Acidic and polar exometabolites released by axenic Phaeodactylum tricornutum during batch growth (HILIC negative mode)

Spent medium was collected from axenic cultures of the model marine diatom Phaeodactylum tricornutum at 0, 3, 6, 9 and 12 days after inoculation. Dissolved organic compounds were concentrated by solid-phase extraction and identified by negative-mode HILIC LC-MS/MS against authentic standards. Compounds released by algae are candidate signals and food for the bacteria that associate with them.

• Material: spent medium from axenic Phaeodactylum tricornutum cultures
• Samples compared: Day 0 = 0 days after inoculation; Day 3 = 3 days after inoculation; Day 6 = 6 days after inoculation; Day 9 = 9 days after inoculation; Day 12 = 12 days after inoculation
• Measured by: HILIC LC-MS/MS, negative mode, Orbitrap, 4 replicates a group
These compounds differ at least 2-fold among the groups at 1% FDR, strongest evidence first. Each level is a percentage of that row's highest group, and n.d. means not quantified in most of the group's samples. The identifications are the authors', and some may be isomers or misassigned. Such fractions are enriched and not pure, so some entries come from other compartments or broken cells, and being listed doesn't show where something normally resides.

• 4-Hydroxy-2-quinolinecarboxylic acid | Day 0 = <1, Day 3 = 2, Day 6 = 13, Day 9 = 47, Day 12 = 100
• Lumichrome | Day 0 = <1, Day 3 = 7, Day 6 = 45, Day 9 = 91, Day 12 = 100
• Pantothenic acid | Day 0 = <1, Day 3 = <1, Day 6 = 7, Day 9 = 32, Day 12 = 100
• Adenine | Day 0 = <1, Day 3 = <1, Day 6 = 8, Day 9 = 71, Day 12 = 100
• 2-Oxovaleric acid | Day 0 = <1, Day 3 = <1, Day 6 = 1, Day 9 = 26, Day 12 = 100
• Indole-3-pyruvic acid | Day 0 = <1, Day 3 = <1, Day 6 = 4, Day 9 = 26, Day 12 = 100
• 4-Hydroxybenzoic acid | Day 0 = 1, Day 3 = 4, Day 6 = 22, Day 9 = 80, Day 12 = 100
• Phenylalanine | Day 0 = 2, Day 3 = 9, Day 6 = 42, Day 9 = 100, Day 12 = 49
• N-Acetylleucine | Day 0 = 3, Day 3 = 8, Day 6 = 37, Day 9 = 69, Day 12 = 100
• 4-Pyridoxic acid | Day 0 = 1, Day 3 = 5, Day 6 = 61, Day 9 = 75, Day 12 = 100
• Hypoxanthine | Day 0 = <1, Day 3 = <1, Day 6 = 2, Day 9 = 43, Day 12 = 100
• 4-Hydroxyphenyllactic acid | Day 0 = <1, Day 3 = 2, Day 6 = 6, Day 9 = 32, Day 12 = 100
• Indole-3-acetic acid | Day 0 = <1, Day 3 = 1, Day 6 = 10, Day 9 = 37, Day 12 = 100
• Dethiobiotin | Day 0 = <1, Day 3 = 9, Day 6 = 36, Day 9 = 81, Day 12 = 100
• Pyrrole-2-carboxylic acid | Day 0 = 4, Day 3 = 5, Day 6 = 25, Day 9 = 86, Day 12 = 100
• 2-Hydroxyphenylacetic acid | Day 0 = 3, Day 3 = 4, Day 6 = 6, Day 9 = 24, Day 12 = 100
• N-Acetylhexosamine | Day 0 = 4, Day 3 = 5, Day 6 = 8, Day 9 = 91, Day 12 = 100
• Nicotinic acid or Isonicotinic acid | Day 0 = 10, Day 3 = 13, Day 6 = 35, Day 9 = 85, Day 12 = 100
• Galacturonic acid | Day 0 = 15, Day 3 = 14, Day 6 = 16, Day 9 = 78, Day 12 = 100
• Inosine | Day 0 = 10, Day 3 = 14, Day 6 = 100, Day 9 = 36, Day 12 = 28
• N-Methylglutamic acid | Day 0 = 31, Day 3 = 24, Day 6 = 25, Day 9 = 74, Day 12 = 100

Most compounds accumulate steadily and peak at day 12. Among them are indole-3-acetic acid and its precursor indole-3-pyruvic acid, the auxin-type molecules through which algae and bacteria are thought to communicate. Lumichrome, a breakdown product of riboflavin, also rises. Inosine is one exception: it peaks at day 6 and falls afterwards.